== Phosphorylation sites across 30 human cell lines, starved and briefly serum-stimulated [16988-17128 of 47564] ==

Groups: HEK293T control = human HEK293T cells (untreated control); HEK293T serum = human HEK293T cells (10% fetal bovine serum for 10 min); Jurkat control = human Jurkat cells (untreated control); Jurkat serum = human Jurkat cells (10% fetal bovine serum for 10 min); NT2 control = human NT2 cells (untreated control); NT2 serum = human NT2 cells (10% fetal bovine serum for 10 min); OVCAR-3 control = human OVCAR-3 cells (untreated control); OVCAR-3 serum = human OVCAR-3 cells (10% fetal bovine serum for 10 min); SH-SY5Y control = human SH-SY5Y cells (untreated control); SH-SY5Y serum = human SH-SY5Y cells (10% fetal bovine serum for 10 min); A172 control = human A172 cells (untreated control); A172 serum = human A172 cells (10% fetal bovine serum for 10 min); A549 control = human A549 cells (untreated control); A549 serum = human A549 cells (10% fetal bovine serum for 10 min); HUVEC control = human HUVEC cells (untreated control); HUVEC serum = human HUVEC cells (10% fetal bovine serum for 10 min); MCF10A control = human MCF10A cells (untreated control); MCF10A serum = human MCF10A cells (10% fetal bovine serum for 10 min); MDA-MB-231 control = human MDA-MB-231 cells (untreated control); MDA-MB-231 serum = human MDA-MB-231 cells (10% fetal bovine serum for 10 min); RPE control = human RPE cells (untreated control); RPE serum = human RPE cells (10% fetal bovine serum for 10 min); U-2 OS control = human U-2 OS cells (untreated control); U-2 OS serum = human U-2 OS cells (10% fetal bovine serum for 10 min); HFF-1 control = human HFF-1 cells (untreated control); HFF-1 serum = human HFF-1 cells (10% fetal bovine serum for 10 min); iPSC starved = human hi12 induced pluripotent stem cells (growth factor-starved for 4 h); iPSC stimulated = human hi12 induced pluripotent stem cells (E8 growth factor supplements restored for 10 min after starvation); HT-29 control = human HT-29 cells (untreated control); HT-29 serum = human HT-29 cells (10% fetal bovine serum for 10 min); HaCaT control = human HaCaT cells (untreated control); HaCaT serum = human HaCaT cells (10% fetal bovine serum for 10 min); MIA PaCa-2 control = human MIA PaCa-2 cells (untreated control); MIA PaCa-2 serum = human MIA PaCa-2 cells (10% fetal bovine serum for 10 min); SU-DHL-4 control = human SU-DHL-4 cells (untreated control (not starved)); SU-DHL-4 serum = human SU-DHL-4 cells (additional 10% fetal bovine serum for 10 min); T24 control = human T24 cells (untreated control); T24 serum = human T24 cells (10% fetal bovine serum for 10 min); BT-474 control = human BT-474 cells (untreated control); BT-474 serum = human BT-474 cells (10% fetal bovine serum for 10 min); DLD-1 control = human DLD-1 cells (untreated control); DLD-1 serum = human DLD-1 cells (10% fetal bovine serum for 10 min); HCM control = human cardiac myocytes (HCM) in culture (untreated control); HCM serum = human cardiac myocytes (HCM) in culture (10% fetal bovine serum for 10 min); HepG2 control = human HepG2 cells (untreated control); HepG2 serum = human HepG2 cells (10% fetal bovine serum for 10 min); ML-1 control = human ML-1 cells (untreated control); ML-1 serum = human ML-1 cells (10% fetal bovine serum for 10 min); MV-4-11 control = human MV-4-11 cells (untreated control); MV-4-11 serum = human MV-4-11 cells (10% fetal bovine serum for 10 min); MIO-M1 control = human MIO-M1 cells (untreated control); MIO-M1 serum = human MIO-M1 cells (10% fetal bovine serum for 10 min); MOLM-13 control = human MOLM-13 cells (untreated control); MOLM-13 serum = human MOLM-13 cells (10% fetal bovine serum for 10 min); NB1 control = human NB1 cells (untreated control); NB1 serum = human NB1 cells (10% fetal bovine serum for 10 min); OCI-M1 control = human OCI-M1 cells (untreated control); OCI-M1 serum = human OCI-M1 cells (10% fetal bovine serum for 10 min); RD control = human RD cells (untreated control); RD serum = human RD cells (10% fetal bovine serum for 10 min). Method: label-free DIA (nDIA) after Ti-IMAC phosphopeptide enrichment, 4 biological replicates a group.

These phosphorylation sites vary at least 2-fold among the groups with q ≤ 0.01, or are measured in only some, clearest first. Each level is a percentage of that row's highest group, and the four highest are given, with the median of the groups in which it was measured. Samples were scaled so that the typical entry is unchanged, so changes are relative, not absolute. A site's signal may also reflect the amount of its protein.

Heterogeneous nuclear ribonucleoprotein F (HNRNPF S161) [P52597]: MOLM-13 serum (100), MOLM-13 control (100), OCI-M1 control (97), OCI-M1 serum (96), median of 20 (8); Protein AHNAK2 (AHNAK2 S3625) [Q8IVF2]: HCM control (100), HCM serum (31), HaCaT control (22), RPE control (15), median of 26 (5); Bcl-2-associated transcription factor 1 (BCLAF1 T304) [Q9NYF8]: HUVEC control (100), HEK293T control (92), RPE control (92), RPE serum (84), median of 56 (34); C2 domain-containing protein 2 (C2CD2 S441) [Q9Y426]: NT2 control (100), NT2 serum (92), BT-474 serum (90), BT-474 control (87), median of 48 (39); Coronin-7 (CORO7 S21) [P57737]: SU-DHL-4 control (100), SU-DHL-4 serum (100), MOLM-13 serum (86), MOLM-13 control (77), median of 58 (17); Myosin light polypeptide 6 (MYL6 S57) [P60660]: HFF-1 control (100), HFF-1 serum (74), HUVEC control (70), HUVEC serum (65), median of 60 (13); Palmitoyltransferase ZDHHC8 (ZDHHC8 Y685) [Q9ULC8]: HCM serum (100), HFF-1 serum (41), HFF-1 control (40), ML-1 serum (25), median of 46 (4); Osmosensitive cation channel TMEM63C (TMEM63C S77) [Q9P1W3]: MCF10A serum (100), MCF10A control (73), BT-474 control (37), BT-474 serum (35), median of 32 (9); Protein SON (SON S2009 and/or S2011 and/or S2013) [P18583]: HepG2 serum (100), HepG2 control (88), MCF10A control (83), HFF-1 control (69), median of 60 (33); Structural maintenance of chromosomes protein 3 (SMC3 S787) [Q9UQE7]: MIA PaCa-2 control (100), SH-SY5Y serum (92), MCF10A control (53), RD serum (49), median of 32 (14); Serine/threonine-protein kinase 10 (STK10 S191) [O94804]: MCF10A serum (100), MV-4-11 serum (95), MV-4-11 control (91), MCF10A control (85), median of 60 (26); Mediator of RNA polymerase II transcription subunit 9 (MED9 S110) [Q9NWA0]: OVCAR-3 control (100), OVCAR-3 serum (80), MDA-MB-231 serum (79), MDA-MB-231 control (76), median of 56 (24); Ubiquitin-associated protein 2-like (UBAP2L S360) [Q14157]: NB1 control (100), BT-474 control (51), NB1 serum (49), iPSC starved (44), median of 16 (32); DNA ligase 3 (LIG3 S210) [P49916]: iPSC stimulated (100), iPSC starved (96), NT2 control (89), Jurkat serum (80), median of 60 (39); Histone deacetylase 4 (HDAC4 S350) [P56524]: RD control (100), RD serum (81), NB1 control (56), MIO-M1 control (46), median of 12 (25); Mediator of RNA polymerase II transcription subunit 17 (MED17 S10) [Q9NVC6]: MV-4-11 serum (100), MV-4-11 control (92), DLD-1 serum (79), T24 serum (52), median of 22 (9); Transcriptional regulator ATRX (ATRX S52) [P46100]: SH-SY5Y control (100), SH-SY5Y serum (89), T24 serum (61), BT-474 serum (60), median of 56 (26); E3 ubiquitin-protein ligase MIB2 (MIB2 S251) [Q96AX9]: HFF-1 control (100), HFF-1 serum (86), MIO-M1 serum (84), HCM serum (78), median of 58 (23); Protein AHNAK2 (AHNAK2 S4285) [Q8IVF2]: HCM control (100), HCM serum (31), HaCaT control (22), RPE control (15), median of 26 (5); CREB-regulated transcription coactivator 3 (CRTC3 T394) [Q6UUV7]: NB1 control (100), Jurkat control (91), HCM serum (88), NB1 serum (77), median of 50 (21).
6-phosphogluconate dehydrogenase, decarboxylating (PGD T155) [P52209]: A549 serum (100), ML-1 serum (94), A549 control (76), HT-29 serum (57), median of 20 (20); Dynactin subunit 2 (DCTN2 S83) [Q13561]: A172 serum (100), U-2 OS serum (73), U-2 OS control (62), A172 control (58), median of 38 (12); Serine/threonine-protein kinase SIK2 (SIK2 T484) [Q9H0K1]: MIO-M1 serum (100), HFF-1 control (95), RPE serum (80), HaCaT serum (74), median of 44 (23); Zinc finger protein 776 (ZNF776 S75) [Q68DI1]: iPSC starved (100), iPSC stimulated (97), RD control (57), Jurkat serum (54), median of 32 (22); Zinc finger protein 362 (ZNF362 S404) [Q5T0B9]: SH-SY5Y control (100), SH-SY5Y serum (87), HEK293T control (50), Jurkat control (49), median of 60 (12); Protein ELYS (AHCTF1 S509) [Q8WYP5]: Jurkat control (100), Jurkat serum (38), SU-DHL-4 control (11), SU-DHL-4 serum (4), median of 12 (2); TLR4 interactor with leucine rich repeats (TRIL S798) [Q7L0X0]: RD control (100), RD serum (90), BT-474 control (11), BT-474 serum (9), median of 8 (1); Protein MON2 homolog (MON2 T1187) [Q7Z3U7]: HCM serum (100), MCF10A serum (80), HFF-1 serum (69), HCM control (62), median of 60 (22); YTH domain-containing family protein 1 (YTHDF1 S182) [Q9BYJ9]: MCF10A serum (100), HT-29 serum (72), T24 control (65), ML-1 serum (62), median of 50 (16); Proliferation marker protein Ki-67 (MKI67 S2793) [P46013]: DLD-1 serum (100), OVCAR-3 control (80), OCI-M1 serum (72), HEK293T serum (69), median of 42 (27); SAFB-like transcription modulator (SLTM S944) [Q9NWH9]: HaCaT control (100), SU-DHL-4 serum (53), NT2 control (48), T24 control (45), median of 18 (6); Zinc finger protein 618 (ZNF618 S176) [Q5T7W0]: SH-SY5Y control (100), SH-SY5Y serum (98), T24 serum (73), MV-4-11 control (62), median of 22 (7); Vigilin (HDLBP S31) [Q00341]: A172 serum (100), HUVEC serum (100), HFF-1 serum (94), HFF-1 control (92), median of 60 (48); Complex III assembly factor LYRM7 (LYRM7 S60) [Q5U5X0]: OCI-M1 serum (100), OCI-M1 control (98), DLD-1 control (17), SH-SY5Y serum (11), median of 22 (7); Synapsin-1 (SYN1 S665) [P17600]: NB1 serum (100), NB1 control (28), SH-SY5Y serum (8), NT2 serum (7), median of 10 (4); Kin of IRRE-like protein 1 (KIRREL1 S560) [Q96J84]: HFF-1 control (100), U-2 OS control (87), HFF-1 serum (80), U-2 OS serum (78), median of 40 (21); Calpain-1 catalytic subunit (CAPN1 S93) [P07384]: BT-474 serum (100), BT-474 control (87), HT-29 serum (80), HT-29 control (76), median of 54 (9); Transcriptional repressor p66-beta (GATAD2B S135) [Q8WXI9]: HEK293T serum (100), HEK293T control (91), NB1 serum (50), NB1 control (50), median of 60 (24); AF4/FMR2 family member 4 (AFF4 S1055) [Q9UHB7]: SH-SY5Y control (100), HaCaT control (92), HaCaT serum (89), SU-DHL-4 control (73), median of 60 (28); Ras-related protein Ral-A (RALA S11) [P11233]: SU-DHL-4 serum (100), HCM control (93), SU-DHL-4 control (66), HCM serum (56), median of 26 (9).
Nuclear pore complex protein Nup93 (NUP93 S72) [Q8N1F7]: HepG2 serum (100), NT2 control (100), A549 control (96), HepG2 control (94), median of 50 (28); Interferon regulatory factor 2-binding protein 1 (IRF2BP1 S384) [Q8IU81]: HaCaT control (100), MIA PaCa-2 serum (84), HaCaT serum (82), HT-29 serum (58), median of 24 (16); Cdc42 effector protein 1 (CDC42EP1 S190) [Q00587]: RPE control (100), MIO-M1 control (80), HFF-1 control (79), HCM control (77), median of 44 (18); Zinc finger CCCH domain-containing protein 13 (ZC3H13 S372) [Q5T200]: Jurkat serum (100), MDA-MB-231 control (70), HepG2 control (52), NT2 control (50), median of 48 (19); ETS-related transcription factor Elf-2 (ELF2 S191) [Q15723]: SH-SY5Y control (100), HEK293T control (85), SH-SY5Y serum (77), DLD-1 control (76), median of 60 (16); Oxysterol-binding protein 1 (OSBP S238) [P22059]: HUVEC control (100), HUVEC serum (83), HFF-1 control (79), DLD-1 control (78), median of 60 (32); AF4/FMR2 family member 4 (AFF4 T674) [Q9UHB7]: MCF10A control (100), DLD-1 control (85), A549 control (85), A549 serum (84), median of 60 (45); Lysine-specific demethylase 2A (KDM2A T550) [Q9Y2K7]: OVCAR-3 control (100), OVCAR-3 serum (83), HaCaT control (77), Jurkat serum (75), median of 50 (23); Remodeling and spacing factor 1 (RSF1 S622) [Q96T23]: OVCAR-3 serum (100), OVCAR-3 control (98), OCI-M1 control (53), OCI-M1 serum (52), median of 60 (14); Paraspeckle component 1 (PSPC1 S409) [Q8WXF1]: iPSC starved (100), iPSC stimulated (97), BT-474 serum (51), BT-474 control (48), median of 60 (28); Trafficking protein particle complex subunit 14 (TRAPPC14 S517) [Q8WVR3]: HFF-1 control (100), SH-SY5Y serum (93), OVCAR-3 control (81), T24 control (81), median of 60 (44); Pro-neuregulin-1, membrane-bound isoform (NRG1 S403) [Q02297]: MIO-M1 serum (100), HCM control (99), A549 control (89), MIO-M1 control (84), median of 22 (8); Dual specificity mitogen-activated protein kinase kinase 3 (MAP2K3 S3) [P46734]: SU-DHL-4 control (100), SU-DHL-4 serum (73), HepG2 control (50), OCI-M1 control (48), median of 48 (13); 3',5'-cyclic-AMP phosphodiesterase 4B (PDE4B S319) [Q07343]: SH-SY5Y serum (100), NB1 serum (73), SH-SY5Y control (40), NB1 control (33), median of 12 (15); LIM domain only protein 7 (LMO7 T990) [Q8WWI1]: A172 control (100), RPE control (74), MDA-MB-231 serum (61), MDA-MB-231 control (39), median of 22 (11); Choline-phosphate cytidylyltransferase A (PCYT1A S315) [P49585]: HFF-1 control (100), MIA PaCa-2 serum (97), HUVEC control (91), HFF-1 serum (90), median of 60 (30); Tumor necrosis factor alpha-induced protein 3 (TNFAIP3 S575) [P21580]: MOLM-13 control (100), MOLM-13 serum (79), Jurkat control (66), Jurkat serum (58), median of 38 (10); FYVE, RhoGEF and PH domain-containing protein 1 (FGD1 S816) [P98174]: ML-1 control (100), HCM control (97), BT-474 control (65), MIO-M1 control (61), median of 46 (21); Krueppel-like factor 12 (KLF12 S273) [Q9Y4X4]: SH-SY5Y serum (100), SH-SY5Y control (98), SU-DHL-4 control (92), SU-DHL-4 serum (72), median of 24 (14); Autophagy-related protein 2 homolog A (ATG2A S1630) [Q2TAZ0]: MDA-MB-231 serum (100), MDA-MB-231 control (83), BT-474 serum (67), T24 serum (47), median of 40 (25).
Interleukin enhancer-binding factor 2 (ILF2 S68) [Q12905]: HEK293T control (100), A172 control (98), HepG2 control (96), NT2 control (87), median of 58 (34); DNA-binding protein Ikaros (IKZF1 S345) [Q13422]: SU-DHL-4 serum (100), SU-DHL-4 control (95), MV-4-11 serum (92), MV-4-11 control (84), median of 10 (53); GTPase-activating protein and VPS9 domain-containing protein 1 (GAPVD1 S566) [Q14C86]: HepG2 serum (100), HUVEC control (81), MIA PaCa-2 serum (73), HEK293T serum (72), median of 58 (33); Transformer-2 protein homolog beta (TRA2B S95) [P62995]: SH-SY5Y serum (100), T24 serum (96), Jurkat control (82), SH-SY5Y control (55), median of 52 (5); Tyrosine-protein phosphatase non-receptor type 21 (PTPN21 S820) [Q16825]: HFF-1 serum (100), HUVEC serum (64), RD serum (57), U-2 OS control (57), median of 28 (17); Serine incorporator 5 (SERINC5 Y345) [Q86VE9]: HT-29 serum (100), HT-29 control (86), DLD-1 control (38), DLD-1 serum (36), median of 16 (9); Phosphatidylinositol 4-phosphate 3-kinase C2 domain-containing subunit beta (PIK3C2B S155) [O00750]: BT-474 serum (100), HaCaT control (73), BT-474 control (64), HaCaT serum (57), median of 48 (11); Mitogen-activated protein kinase 6 (MAPK6 S189) [Q16659]: HUVEC control (100), HepG2 serum (97), MCF10A control (84), HUVEC serum (77), median of 60 (15); Zinc finger RNA-binding protein (ZFR S1054) [Q96KR1]: MIA PaCa-2 serum (100), MIA PaCa-2 control (94), T24 serum (64), OVCAR-3 serum (53), median of 60 (11); Tensin-1 (TNS1 S301) [Q9HBL0]: HCM control (100), HFF-1 control (64), HCM serum (53), HFF-1 serum (41), median of 16 (2); RBBP8 N-terminal-like protein (RBBP8NL S262) [Q8NC74]: HT-29 serum (100), HT-29 control (83), OVCAR-3 control (34), OVCAR-3 serum (32), median of 12 (21); Formin-1 (FMN1 S842) [Q68DA7]: NB1 control (100), NB1 serum (94), RD serum (26), MDA-MB-231 serum (24), median of 26 (8); CLIP-associating protein 2 (CLASP2 S952) [O75122]: NT2 serum (100), NT2 control (90), T24 control (86), Jurkat serum (81), median of 58 (40); Arginine/serine-rich coiled-coil protein 2 (RSRC2 S4) [Q7L4I2]: NT2 control (100), SU-DHL-4 serum (87), SU-DHL-4 control (86), Jurkat control (83), median of 60 (15); Segment polarity protein dishevelled homolog DVL-2 (DVL2 T715) [O14641]: HEK293T control (100), HaCaT control (84), NB1 serum (80), iPSC starved (68), median of 52 (16); Double-stranded RNA-binding protein Staufen homolog 1 (STAU1 S176) [O95793]: NT2 serum (100), MIA PaCa-2 control (83), NT2 control (79), MIA PaCa-2 serum (75), median of 60 (27); Lysine-specific demethylase 2B (KDM2B S914) [Q8NHM5]: SU-DHL-4 serum (100), SU-DHL-4 control (95), NT2 control (85), Jurkat control (74), median of 20 (17); Centromere-associated protein E (CENPE S2639) [Q02224]: T24 control (100), HEK293T control (97), Jurkat serum (95), OVCAR-3 control (89), median of 46 (28); TP53-binding protein 1 (TP53BP1 S993) [Q12888]: A172 serum (100), A172 control (82), U-2 OS serum (53), U-2 OS control (45), median of 32 (15); Prolow-density lipoprotein receptor-related protein 1 (LRP1 T4460) [Q07954]: HCM control (100), HFF-1 serum (91), HFF-1 control (67), HCM serum (56), median of 18 (6).
Zinc finger protein 592 (ZNF592 S142) [Q92610]: HEK293T serum (100), SU-DHL-4 serum (99), SU-DHL-4 control (98), DLD-1 control (90), median of 60 (58); Protein PAT1 homolog 1 (PATL1 T194) [Q86TB9]: BT-474 serum (100), BT-474 control (80), T24 serum (61), A172 control (57), median of 58 (21); Sodium/potassium-transporting ATPase subunit alpha-1 (ATP1A1 S228) [P05023]: HepG2 control (100), HepG2 serum (85), MCF10A control (50), MCF10A serum (48), median of 32 (7); Nuclear pore complex protein Nup50 (NUP50 S221) [Q9UKX7]: T24 serum (100), RPE serum (97), DLD-1 serum (92), U-2 OS serum (76), median of 60 (23); Protein FAM171A1 (FAM171A1 T448) [Q5VUB5]: HepG2 control (100), MDA-MB-231 control (58), RPE control (50), HepG2 serum (49), median of 30 (13); Retinoblastoma-associated protein (RB1 T625) [P06400]: DLD-1 serum (100), T24 serum (81), U-2 OS serum (72), MDA-MB-231 serum (55), median of 32 (22); TBC1 domain family member 4 (TBC1D4 S751) [O60343]: HepG2 serum (100), HT-29 serum (28), RPE serum (27), DLD-1 serum (24), median of 14 (11); Splicing regulator ARVCF (ARVCF T872) [O00192]: HUVEC control (100), U-2 OS control (81), SH-SY5Y control (75), HUVEC serum (67), median of 38 (14); Nuclear autoantigenic sperm protein (NASP S428) [P49321]: U-2 OS serum (100), U-2 OS control (92), NT2 serum (46), iPSC stimulated (44), median of 32 (7); Interferon gamma receptor 1 (IFNGR1 S327) [P15260]: MCF10A serum (100), DLD-1 serum (40), OVCAR-3 serum (27), MOLM-13 control (26), median of 30 (4); Transformer-2 protein homolog beta (TRA2B S99) [P62995]: SH-SY5Y serum (100), T24 serum (96), Jurkat control (82), SH-SY5Y control (55), median of 52 (6); Mitogen-activated protein kinase kinase kinase 3 (MAP3K3 S176) [Q99759]: SU-DHL-4 control (100), T24 control (84), NT2 serum (76), OCI-M1 control (73), median of 54 (17); Peroxisome proliferator-activated receptor gamma coactivator-related protein 1 (PPRC1 S237) [Q5VV67]: MIA PaCa-2 control (100), NT2 control (78), iPSC starved (71), OCI-M1 control (67), median of 40 (32); pre-mRNA 3' end processing protein WDR33 (WDR33 S1279) [Q9C0J8]: MIA PaCa-2 serum (100), HaCaT serum (97), T24 serum (95), MIA PaCa-2 control (76), median of 60 (17); Filamin-binding LIM protein 1 (FBLIM1 S61) [Q8WUP2]: HUVEC control (100), HUVEC serum (82), A172 control (16), MIO-M1 control (14), median of 26 (4); Zinc finger protein 609 (ZNF609 T817) [O15014]: SH-SY5Y control (100), SH-SY5Y serum (65), NB1 control (61), T24 control (60), median of 32 (32); Bcl-2-associated transcription factor 1 (BCLAF1 S230) [Q9NYF8]: HepG2 control (100), HepG2 serum (87), MOLM-13 serum (56), DLD-1 control (55), median of 34 (25); Epsin-1 (EPN1 T494) [Q9Y6I3]: HFF-1 serum (100), OCI-M1 control (92), MDA-MB-231 serum (88), A172 serum (87), median of 60 (28); LEM domain-containing protein 2 (LEMD2 S166) [Q8NC56]: MCF10A serum (100), MCF10A control (86), MIO-M1 serum (65), NB1 control (65), median of 60 (27); Zinc finger CCHC domain-containing protein 7 (ZCCHC7 T226) [Q8N3Z6]: iPSC starved (100), HEK293T control (93), MOLM-13 serum (88), iPSC stimulated (86), median of 56 (28).
Filamin-C (FLNC S1972) [Q14315]: HFF-1 control (100), HFF-1 serum (96), MIO-M1 control (71), MIO-M1 serum (54), median of 28 (15); Phosphatidylethanolamine-binding protein 1 (PEBP1 S52) [P30086]: HepG2 serum (100), HepG2 control (96), HFF-1 control (72), MCF10A control (72), median of 60 (28); Kelch-like protein 25 (KLHL25 S406) [Q9H0H3]: NT2 serum (100), U-2 OS control (75), HepG2 serum (73), NT2 control (71), median of 28 (39); Chromosome alignment-maintaining phosphoprotein 1 (CHAMP1 S142) [Q96JM3]: HEK293T control (100), HEK293T serum (98), SH-SY5Y control (95), SH-SY5Y serum (81), median of 56 (24); Ras-specific guanine nucleotide-releasing factor RalGPS2 (RALGPS2 S315) [Q86X27]: SU-DHL-4 control (100), SU-DHL-4 serum (75), ML-1 serum (53), OVCAR-3 control (51), median of 42 (9); MAP7 domain-containing protein 3 (MAP7D3 S322) [Q8IWC1]: MDA-MB-231 control (100), MDA-MB-231 serum (47), iPSC starved (43), iPSC stimulated (30), median of 24 (2); SLIT-ROBO Rho GTPase-activating protein 3 (SRGAP3 S837) [O43295]: MCF10A serum (100), MCF10A control (42), OVCAR-3 serum (14), MV-4-11 serum (8), median of 10 (4); Protein FAM83H (FAM83H T465) [Q6ZRV2]: HaCaT control (100), HaCaT serum (98), BT-474 serum (71), BT-474 control (64), median of 28 (7); Cyclin-dependent kinase 5 (CDK5 Y15) [Q00535]: NT2 control (100), NT2 serum (89), iPSC stimulated (71), iPSC starved (62), median of 34 (24); Arfaptin-2 (ARFIP2 S260) [P53365]: MCF10A serum (100), DLD-1 serum (82), HepG2 serum (65), OVCAR-3 serum (47), median of 38 (8); Nucleoporin NUP35 (NUP35 T48) [Q8NFH5]: MIA PaCa-2 serum (100), MIA PaCa-2 control (77), HepG2 serum (49), RPE serum (48), median of 60 (19); A-kinase anchor protein 12 (AKAP12 S388) [Q02952]: HCM serum (100), HFF-1 serum (83), HUVEC serum (82), HFF-1 control (80), median of 28 (38); Pre-mRNA-processing factor 40 homolog A (PRPF40A S151) [O75400]: SU-DHL-4 control (100), SU-DHL-4 serum (83), iPSC starved (44), MDA-MB-231 control (44), median of 58 (17); Chromodomain-helicase-DNA-binding protein 6 (CHD6 S36) [Q8TD26]: SU-DHL-4 serum (100), SU-DHL-4 control (31), T24 serum (31), T24 control (19), median of 26 (3); Protein TANC1 (TANC1 S339) [Q9C0D5]: OVCAR-3 serum (100), ML-1 serum (92), ML-1 control (83), OVCAR-3 control (70), median of 30 (25); Mdm2-binding protein (MTBP S639) [Q96DY7]: HEK293T serum (100), HEK293T control (99), NT2 control (84), NT2 serum (77), median of 58 (44); Eukaryotic translation initiation factor 2-alpha kinase 3 (EIF2AK3 S715) [Q9NZJ5]: OVCAR-3 serum (100), ML-1 serum (88), BT-474 serum (68), HCM serum (66), median of 60 (24); Histone H4 (H4C1 Y52) [P62805]: SU-DHL-4 control (100), A549 control (89), SU-DHL-4 serum (83), A549 serum (58), median of 40 (20); Suppressor of cytokine signaling 5 (SOCS5 S70) [O75159]: HCM control (100), HCM serum (71), NB1 serum (26), NB1 control (25), median of 30 (10); Membrane-bound acylglycerophosphatidylinositol O-acyltransferase MBOAT7 (MBOAT7 S285) [Q96N66]: OVCAR-3 control (100), OVCAR-3 serum (99), MDA-MB-231 control (80), MDA-MB-231 serum (75), median of 54 (18).
Rho GTPase-activating protein 23 (ARHGAP23 S1306) [Q9P227]: HT-29 control (100), HaCaT control (65), HT-29 serum (63), HFF-1 control (51), median of 32 (11); Paralemmin-3 (PALM3 S660) [A6NDB9]: NT2 control (100), NT2 serum (54), SH-SY5Y control (33), SH-SY5Y serum (15), median of 22 (3); BLOC-2 complex member HPS5 (HPS5 S534) [Q9UPZ3]: RPE control (100), HFF-1 control (92), SU-DHL-4 control (80), SU-DHL-4 serum (75), median of 60 (22); La-related protein 1 (LARP1 S75) [Q6PKG0]: MOLM-13 control (100), MOLM-13 serum (99), OCI-M1 serum (54), OCI-M1 control (37), median of 54 (8); Phosphatase and actin regulator 4 (PHACTR4 T358) [Q8IZ21]: NT2 control (100), HEK293T control (84), OVCAR-3 control (80), DLD-1 control (73), median of 60 (26); Krueppel-like factor 16 (KLF16 T55) [Q9BXK1]: MV-4-11 serum (100), MV-4-11 control (92), iPSC starved (71), iPSC stimulated (67), median of 42 (18); Oxidation resistance protein 1 (OXR1 S202) [Q8N573]: T24 serum (100), OVCAR-3 serum (83), MCF10A serum (78), MDA-MB-231 serum (77), median of 24 (24); Desmoglein-2 (DSG2 S999) [Q14126]: HaCaT control (100), HaCaT serum (93), MCF10A control (83), MCF10A serum (57), median of 26 (11); ATPase PAAT (PAAT S424) [Q9H8K7]: HUVEC control (100), MIA PaCa-2 serum (91), MIA PaCa-2 control (86), RPE control (85), median of 60 (26); Proline-rich transmembrane protein 3 (PRRT3 S903) [Q5FWE3]: RPE control (100), HFF-1 control (82), HFF-1 serum (81), RPE serum (67), median of 20 (17); NHS-like protein 1 (NHSL1 S1402) [Q5SYE7]: HaCaT control (100), T24 control (100), iPSC starved (57), OVCAR-3 control (37), median of 28 (7); Transcription factor 12 (TCF12 S98) [Q99081]: HFF-1 serum (100), NB1 serum (84), NB1 control (77), SH-SY5Y control (76), median of 60 (23); Zinc finger homeobox protein 4 (ZFHX4 S1533) [Q86UP3]: T24 control (100), T24 serum (88), SH-SY5Y control (72), HFF-1 serum (61), median of 22 (51); Unconventional myosin-XVIIIa (MYO18A S2043) [Q92614]: A172 control (100), A172 serum (79), Jurkat control (72), A549 control (71), median of 40 (25); Protein mono-ADP-ribosyltransferase PARP12 (PARP12 S263) [Q9H0J9]: RD control (100), U-2 OS control (92), ML-1 control (92), HUVEC serum (81), median of 50 (17); Ras-related protein Rab-13 (RAB13 T72) [P51153]: HCM serum (100), HCM control (89), RD control (30), RD serum (25), median of 32 (8); Protein Niban 1 (NIBAN1 S633) [Q9BZQ8]: HCM serum (100), MIO-M1 serum (45), MIO-M1 control (25), HCM control (19), median of 16 (6); Solute carrier family 38 member 10 (SLC38A10 S612) [Q9HBR0]: RPE serum (100), HCM control (85), RPE control (43), HFF-1 control (42), median of 16 (3); SAFB-like transcription modulator (SLTM T74) [Q9NWH9]: iPSC stimulated (100), iPSC starved (59), U-2 OS control (46), OCI-M1 serum (41), median of 36 (8); SH2 domain-containing protein 3A (SH2D3A S145) [Q9BRG2]: MCF10A serum (100), MCF10A control (93), DLD-1 serum (63), OVCAR-3 serum (35), median of 10 (1).
Neuroblast differentiation-associated protein AHNAK (AHNAK S5746) [Q09666]: A172 control (100), A172 serum (71), HFF-1 control (58), MDA-MB-231 control (11), median of 16 (4).